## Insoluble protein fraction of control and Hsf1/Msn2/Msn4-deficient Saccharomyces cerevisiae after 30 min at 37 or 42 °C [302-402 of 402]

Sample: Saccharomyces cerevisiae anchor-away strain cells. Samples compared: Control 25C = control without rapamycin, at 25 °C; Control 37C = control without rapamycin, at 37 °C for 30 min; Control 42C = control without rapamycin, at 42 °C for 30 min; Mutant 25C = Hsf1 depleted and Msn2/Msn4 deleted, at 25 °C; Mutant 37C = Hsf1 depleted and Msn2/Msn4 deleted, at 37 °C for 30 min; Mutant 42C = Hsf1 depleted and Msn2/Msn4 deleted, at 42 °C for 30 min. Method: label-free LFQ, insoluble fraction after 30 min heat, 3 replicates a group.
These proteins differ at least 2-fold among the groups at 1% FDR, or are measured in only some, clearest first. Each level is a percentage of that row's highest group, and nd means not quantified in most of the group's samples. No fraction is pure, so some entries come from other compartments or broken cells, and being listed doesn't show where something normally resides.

• RPF2, Ribosome biogenesis protein RPF2	Control 25C = 100, Control 37C = 93, Control 42C = 65, Mutant 25C = 86, Mutant 37C = 75, Mutant 42C = 49
• YDL157C, Uncharacterized protein YDL157C, mitochondrial	Control 25C = 100, Control 37C = 40, Control 42C = 36, Mutant 25C = 89, Mutant 37C = 42, Mutant 42C = 30
• YKL100C, Probable intramembrane protease YKL100C	Control 25C = 76, Control 37C = 100, Control 42C = 60, Mutant 25C = 69, Mutant 37C = 49, Mutant 42C = 39
• NOG1, Nucleolar GTP-binding protein 1	Control 25C = 100, Control 37C = 81, Control 42C = 80, Mutant 25C = 94, Mutant 37C = 67, Mutant 42C = 47
• UBX6, UBX domain-containing protein 6	Control 25C = nd, Control 37C = 100, Control 42C = 57, Mutant 25C = 37, Mutant 37C = 78, Mutant 42C = 34
• POM33, Pore membrane protein of 33 kDa	Control 25C = 97, Control 37C = 100, Control 42C = 86, Mutant 25C = 77, Mutant 37C = 45, Mutant 42C = 52
• PHO13, 4-nitrophenylphosphatase	Control 25C = 42, Control 37C = 52, Control 42C = 47, Mutant 25C = 54, Mutant 37C = 100, Mutant 42C = 79
• EMG1, Ribosomal RNA small subunit methyltransferase NEP1	Control 25C = 100, Control 37C = 87, Control 42C = 71, Mutant 25C = 91, Mutant 37C = 100, Mutant 42C = 49
• NPT1, Nicotinate phosphoribosyltransferase	Control 25C = 45, Control 37C = 50, Control 42C = 57, Mutant 25C = 50, Mutant 37C = 88, Mutant 42C = 100
• SEC53, Phosphomannomutase	Control 25C = 62, Control 37C = 47, Control 42C = 70, Mutant 25C = 57, Mutant 37C = 75, Mutant 42C = 100
• FUN14, Protein FUN14	Control 25C = 59, Control 37C = 100, Control 42C = 59, Mutant 25C = 50, Mutant 37C = 42, Mutant 42C = 34
• ERB1, Ribosome biogenesis protein ERB1	Control 25C = 100, Control 37C = 84, Control 42C = 78, Mutant 25C = 88, Mutant 37C = 79, Mutant 42C = 50
• MHO1, MEMO1 family protein MHO1	Control 25C = 77, Control 37C = 100, Control 42C = 76, Mutant 25C = 33, Mutant 37C = 40, Mutant 42C = 32
• SMT3, Ubiquitin-like protein SMT3	Control 25C = 47, Control 37C = 44, Control 42C = 91, Mutant 25C = 46, Mutant 37C = 70, Mutant 42C = 100
• TIP41, Type 2A phosphatase activator TIP41	Control 25C = 33, Control 37C = nd, Control 42C = 62, Mutant 25C = 34, Mutant 37C = 52, Mutant 42C = 100
• INM1, Inositol monophosphatase 1	Control 25C = 36, Control 37C = 56, Control 42C = 48, Mutant 25C = 31, Mutant 37C = 100, Mutant 42C = 69
• ATG33, Autophagy-related protein 33	Control 25C = 70, Control 37C = 100, Control 42C = 58, Mutant 25C = 57, Mutant 37C = 43, Mutant 42C = 52
• BOI2, BEM1-interacting protein 2	Control 25C = 49, Control 37C = 64, Control 42C = 85, Mutant 25C = 40, Mutant 37C = 76, Mutant 42C = 100
• ARA1, D-arabinose dehydrogenase [NAD(P)+] heavy chain	Control 25C = 60, Control 37C = 91, Control 42C = 100, Mutant 25C = 38, Mutant 37C = 52, Mutant 42C = 56
• CPA1, Carbamoyl phosphate synthase arginine-specific small chain	Control 25C = 47, Control 37C = 39, Control 42C = 87, Mutant 25C = 53, Mutant 37C = 57, Mutant 42C = 100
• GCV1, Aminomethyltransferase, mitochondrial	Control 25C = 39, Control 37C = 68, Control 42C = 56, Mutant 25C = 58, Mutant 37C = 100, Mutant 42C = 84
• SEC17, Alpha-soluble NSF attachment protein	Control 25C = 94, Control 37C = 100, Control 42C = 59, Mutant 25C = 88, Mutant 37C = 74, Mutant 42C = 47
• RRT2, Diphthine methyltransferase	Control 25C = 59, Control 37C = nd, Control 42C = 69, Mutant 25C = 32, Mutant 37C = 63, Mutant 42C = 100
• RNA1, Ran GTPase-activating protein 1	Control 25C = 62, Control 37C = 46, Control 42C = 50, Mutant 25C = 63, Mutant 37C = 40, Mutant 42C = 100
• TRP2, Anthranilate synthase component 1	Control 25C = 50, Control 37C = 51, Control 42C = 61, Mutant 25C = 47, Mutant 37C = 70, Mutant 42C = 100
• SEC3, Exocyst complex component SEC3	Control 25C = 47, Control 37C = 87, Control 42C = 96, Mutant 25C = 70, Mutant 37C = 100, Mutant 42C = 93
• PRD1, Saccharolysin	Control 25C = 41, Control 37C = 62, Control 42C = 58, Mutant 25C = 49, Mutant 37C = 100, Mutant 42C = 72
• ETR1, Enoyl-[acyl-carrier-protein] reductase, mitochondrial	Control 25C = 59, Control 37C = 100, Control 42C = 74, Mutant 25C = 47, Mutant 37C = 53, Mutant 42C = 51
• NCE102, Non-classical export protein 2	Control 25C = 88, Control 37C = 100, Control 42C = 97, Mutant 25C = 49, Mutant 37C = 58, Mutant 42C = 57
• TRM2, tRNA (uracil(54)-C(5))-methyltransferase	Control 25C = 58, Control 37C = 43, Control 42C = 100, Mutant 25C = 70, Mutant 37C = 45, Mutant 42C = 88
• PEP8, Carboxypeptidase Y-deficient protein 8	Control 25C = 37, Control 37C = 82, Control 42C = 71, Mutant 25C = 55, Mutant 37C = 100, Mutant 42C = 67
• KRR1, KRR1 small subunit processome component	Control 25C = 100, Control 37C = 96, Control 42C = 68, Mutant 25C = 90, Mutant 37C = 79, Mutant 42C = 44
• CYK3, Cytokinesis protein 3	Control 25C = 56, Control 37C = 54, Control 42C = 82, Mutant 25C = 35, Mutant 37C = 66, Mutant 42C = 100
• PTK2, Serine/threonine-protein kinase PTK2/STK2	Control 25C = 84, Control 37C = 100, Control 42C = 76, Mutant 25C = 45, Mutant 37C = 65, Mutant 42C = 43
• MDJ1, DnaJ homolog 1, mitochondrial	Control 25C = 62, Control 37C = 83, Control 42C = 100, Mutant 25C = 60, Mutant 37C = 50, Mutant 42C = 60
• AAH1, Adenine deaminase	Control 25C = 58, Control 37C = 46, Control 42C = 85, Mutant 25C = 55, Mutant 37C = 48, Mutant 42C = 100
• CUZ1, CDC48-associated ubiquitin-like/zinc finger protein 1	Control 25C = 47, Control 37C = 100, Control 42C = 67, Mutant 25C = 38, Mutant 37C = 56, Mutant 42C = 60
• UFD4, Ubiquitin fusion degradation protein 4	Control 25C = 44, Control 37C = 53, Control 42C = 78, Mutant 25C = 49, Mutant 37C = 93, Mutant 42C = 100
• THO1, Protein THO1	Control 25C = 78, Control 37C = 100, Control 42C = 72, Mutant 25C = 67, Mutant 37C = 64, Mutant 42C = 47
• COG3, Conserved oligomeric Golgi complex subunit 3	Control 25C = 48, Control 37C = 64, Control 42C = 83, Mutant 25C = 38, Mutant 37C = 77, Mutant 42C = 100
• YNL134C, Uncharacterized protein YNL134C	Control 25C = 76, Control 37C = 100, Control 42C = 77, Mutant 25C = 52, Mutant 37C = 46, Mutant 42C = 64
• PHO3/PHO11, Constitutive acid phosphatase	Control 25C = 56, Control 37C = 36, Control 42C = 69, Mutant 25C = 70, Mutant 37C = 46, Mutant 42C = 100
• FCF1, rRNA-processing protein FCF1	Control 25C = 81, Control 37C = 100, Control 42C = 73, Mutant 25C = 78, Mutant 37C = 84, Mutant 42C = 41
• SCW10, Probable family 17 glucosidase SCW10	Control 25C = 45, Control 37C = nd, Control 42C = 52, Mutant 25C = 36, Mutant 37C = 75, Mutant 42C = 100
• DIP2, U3 small nucleolar RNA-associated protein 12	Control 25C = 100, Control 37C = 82, Control 42C = 76, Mutant 25C = 72, Mutant 37C = 71, Mutant 42C = 50
• BAT1, Branched-chain-amino-acid aminotransferase, mitochondrial	Control 25C = 43, Control 37C = 48, Control 42C = 51, Mutant 25C = 60, Mutant 37C = 66, Mutant 42C = 100
• COG6, Conserved oligomeric Golgi complex subunit 6	Control 25C = 37, Control 37C = 69, Control 42C = 64, Mutant 25C = 78, Mutant 37C = 100, Mutant 42C = 100
• SFB2, SED5-binding protein 2	Control 25C = 44, Control 37C = 71, Control 42C = 80, Mutant 25C = 59, Mutant 37C = 100, Mutant 42C = 92
• SLS1, Sigma-like sequence protein 1, mitochondrial	Control 25C = 37, Control 37C = 46, Control 42C = 77, Mutant 25C = 47, Mutant 37C = 68, Mutant 42C = 100
• UBP14, Ubiquitin carboxyl-terminal hydrolase 14	Control 25C = 65, Control 37C = 51, Control 42C = 51, Mutant 25C = 36, Mutant 37C = 100, Mutant 42C = 68
• MDH1, Malate dehydrogenase, mitochondrial	Control 25C = 70, Control 37C = 100, Control 42C = 91, Mutant 25C = 55, Mutant 37C = 49, Mutant 42C = 62
• SLA1, Actin cytoskeleton-regulatory complex protein SLA1	Control 25C = 64, Control 37C = 100, Control 42C = 65, Mutant 25C = 64, Mutant 37C = 72, Mutant 42C = 49
• ARC1, tRNA-aminoacylation cofactor ARC1	Control 25C = 53, Control 37C = 47, Control 42C = 63, Mutant 25C = 57, Mutant 37C = 57, Mutant 42C = 100
• YMR196W, Uncharacterized protein YMR196W	Control 25C = nd, Control 37C = 100, Control 42C = 42, Mutant 25C = nd, Mutant 37C = nd, Mutant 42C = nd
• RFS1, Protein RFS1	Control 25C = 56, Control 37C = 100, Control 42C = 85, Mutant 25C = 45, Mutant 37C = 50, Mutant 42C = 52
• PNO1, Pre-rRNA-processing protein PNO1	Control 25C = 100, Control 37C = 62, Control 42C = 87, Mutant 25C = 74, Mutant 37C = 60, Mutant 42C = 47
• BUD21, U3 small nucleolar RNA-associated protein 16	Control 25C = 100, Control 37C = 94, Control 42C = 69, Mutant 25C = 91, Mutant 37C = 76, Mutant 42C = 43
• TMA16, Translation machinery-associated protein 16	Control 25C = 100, Control 37C = 68, Control 42C = 82, Mutant 25C = 91, Mutant 37C = 62, Mutant 42C = 46
• OXP1, 5-oxoprolinase	Control 25C = 39, Control 37C = 64, Control 42C = 58, Mutant 25C = 48, Mutant 37C = 100, Mutant 42C = 66
• MTR10, mRNA transport regulator MTR10	Control 25C = 40, Control 37C = 69, Control 42C = 77, Mutant 25C = 43, Mutant 37C = 58, Mutant 42C = 100
• CYS3, Cystathionine gamma-lyase	Control 25C = 59, Control 37C = 50, Control 42C = 74, Mutant 25C = 59, Mutant 37C = 72, Mutant 42C = 100
• HMX1, Heme-binding protein HMX1	Control 25C = 48, Control 37C = 100, Control 42C = 78, Mutant 25C = 60, Mutant 37C = 86, Mutant 42C = 43
• SPA2, Protein SPA2	Control 25C = 60, Control 37C = 50, Control 42C = 63, Mutant 25C = 63, Mutant 37C = 61, Mutant 42C = 100
• RPB3, DNA-directed RNA polymerase II subunit RPB3	Control 25C = 42, Control 37C = 66, Control 42C = 78, Mutant 25C = 40, Mutant 37C = 83, Mutant 42C = 100
• CIR1, Probable electron transfer flavoprotein subunit beta	Control 25C = 48, Control 37C = 66, Control 42C = 74, Mutant 25C = 64, Mutant 37C = 71, Mutant 42C = 100
• COG2, Conserved oligomeric Golgi complex subunit 2	Control 25C = 46, Control 37C = 45, Control 42C = 100, Mutant 25C = 55, Mutant 37C = 85, Mutant 42C = 67
• NOP6, Nucleolar protein 6	Control 25C = 100, Control 37C = 75, Control 42C = 71, Mutant 25C = 95, Mutant 37C = 64, Mutant 42C = 47
• STE11, Serine/threonine-protein kinase STE11	Control 25C = nd, Control 37C = 40, Control 42C = 68, Mutant 25C = 48, Mutant 37C = 100, Mutant 42C = 72
• ALT2, Inactive alanine aminotransferase	Control 25C = nd, Control 37C = 44, Control 42C = 71, Mutant 25C = nd, Mutant 37C = 92, Mutant 42C = 100
• RPA34, DNA-directed RNA polymerase I subunit RPA34	Control 25C = 100, Control 37C = 86, Control 42C = 73, Mutant 25C = 92, Mutant 37C = 71, Mutant 42C = 49
• YET3, Endoplasmic reticulum transmembrane protein 3	Control 25C = 100, Control 37C = 94, Control 42C = 84, Mutant 25C = 81, Mutant 37C = 50, Mutant 42C = 58
• VIP1, Inositol hexakisphosphate and diphosphoinositol-pentakisphosphate kinase	Control 25C = 69, Control 37C = 86, Control 42C = 40, Mutant 25C = 56, Mutant 37C = 100, Mutant 42C = 47
• SOL3, 6-phosphogluconolactonase 3	Control 25C = 100, Control 37C = 79, Control 42C = 43, Mutant 25C = 48, Mutant 37C = 69, Mutant 42C = 79
• FET4, Low-affinity Fe(2+) transport protein	Control 25C = 99, Control 37C = 40, Control 42C = 73, Mutant 25C = 100, Mutant 37C = 50, Mutant 42C = 78
• RPA14, DNA-directed RNA polymerase I subunit RPA14	Control 25C = 95, Control 37C = 51, Control 42C = 58, Mutant 25C = 100, Mutant 37C = 53, Mutant 42C = 40
• TMA7, Translation machinery-associated protein 7	Control 25C = 100, Control 37C = 89, Control 42C = 71, Mutant 25C = 87, Mutant 37C = 55, Mutant 42C = 44
• MUP1, High-affinity methionine permease	Control 25C = 64, Control 37C = 51, Control 42C = 45, Mutant 25C = 73, Mutant 37C = 87, Mutant 42C = 100
• ZEO1, Protein ZEO1	Control 25C = 94, Control 37C = 64, Control 42C = 95, Mutant 25C = 100, Mutant 37C = 45, Mutant 42C = 78
• LSC1, Succinate--CoA ligase [ADP-forming] subunit alpha, mitochondrial	Control 25C = 46, Control 37C = 75, Control 42C = 84, Mutant 25C = 59, Mutant 37C = 92, Mutant 42C = 100
• SIP5, Protein SIP5	Control 25C = 48, Control 37C = 69, Control 42C = 100, Mutant 25C = 69, Mutant 37C = 74, Mutant 42C = 87
• CMD1, Calmodulin	Control 25C = 51, Control 37C = 52, Control 42C = 47, Mutant 25C = 54, Mutant 37C = 66, Mutant 42C = 100
• SEC28, Coatomer subunit epsilon	Control 25C = 55, Control 37C = 58, Control 42C = 74, Mutant 25C = 47, Mutant 37C = 100, Mutant 42C = 92
• LAP2, Leucine aminopeptidase 2	Control 25C = 60, Control 37C = 100, Control 42C = 89, Mutant 25C = 49, Mutant 37C = 96, Mutant 42C = 93
• PRP22, Pre-mRNA-splicing factor ATP-dependent RNA helicase PRP22	Control 25C = 48, Control 37C = 45, Control 42C = 55, Mutant 25C = 46, Mutant 37C = 100, Mutant 42C = 88
• LHP1, La protein homolog	Control 25C = 83, Control 37C = 49, Control 42C = 100, Mutant 25C = 69, Mutant 37C = 63, Mutant 42C = 80
• BMH2, Protein BMH2	Control 25C = 100, Control 37C = 100, Control 42C = 97, Mutant 25C = 62, Mutant 37C = 49, Mutant 42C = 76
• HOG1, Mitogen-activated protein kinase HOG1	Control 25C = 63, Control 37C = 71, Control 42C = 69, Mutant 25C = 48, Mutant 37C = 89, Mutant 42C = 100
• FAR8, Factor arrest protein 8	Control 25C = 92, Control 37C = 100, Control 42C = 68, Mutant 25C = 86, Mutant 37C = 76, Mutant 42C = 46
• FRD1, Fumarate reductase 1	Control 25C = 48, Control 37C = 74, Control 42C = 83, Mutant 25C = 46, Mutant 37C = 100, Mutant 42C = 96
• CCP1, Cytochrome c peroxidase, mitochondrial	Control 25C = 93, Control 37C = 100, Control 42C = 64, Mutant 25C = 73, Mutant 37C = 46, Mutant 42C = 54
• YGR026W, Uncharacterized membrane protein YGR026W	Control 25C = 90, Control 37C = 100, Control 42C = 75, Mutant 25C = 82, Mutant 37C = 67, Mutant 42C = 46
• MET18, DNA repair/transcription protein MET18/MMS19	Control 25C = 46, Control 37C = 54, Control 42C = 68, Mutant 25C = 69, Mutant 37C = 66, Mutant 42C = 100
• DUG2, Probable di- and tripeptidase DUG2	Control 25C = 65, Control 37C = 73, Control 42C = 93, Mutant 25C = 48, Mutant 37C = 100, Mutant 42C = 95
• SFK1, Protein SFK1	Control 25C = 100, Control 37C = 90, Control 42C = 87, Mutant 25C = 81, Mutant 37C = 47, Mutant 42C = 60
• ROD1, Protein ROD1	Control 25C = 49, Control 37C = 100, Control 42C = 90, Mutant 25C = 64, Mutant 37C = 80, Mutant 42C = 95
• TIM22, Mitochondrial import inner membrane translocase subunit TIM22	Control 25C = 97, Control 37C = 75, Control 42C = 62, Mutant 25C = 100, Mutant 37C = 88, Mutant 42C = 49
• IOC2, ISWI one complex protein 2	Control 25C = 48, Control 37C = 59, Control 42C = 70, Mutant 25C = 48, Mutant 37C = 100, Mutant 42C = 60
• DEF1, RNA polymerase II degradation factor 1	Control 25C = 53, Control 37C = 100, Control 42C = 62, Mutant 25C = 66, Mutant 37C = 53, Mutant 42C = 49
• NUP49, Nucleoporin NUP49/NSP49	Control 25C = 87, Control 37C = 87, Control 42C = 54, Mutant 25C = 100, Mutant 37C = 53, Mutant 42C = 48
• YNR034W-A, Uncharacterized protein YNR034W-A	Control 25C = 53, Control 37C = 100, Control 42C = 80, Mutant 25C = nd, Mutant 37C = nd, Mutant 42C = nd
• CYC7, Cytochrome c isoform 2	Control 25C = nd, Control 37C = 100, Control 42C = 72, Mutant 25C = nd, Mutant 37C = nd, Mutant 42C = nd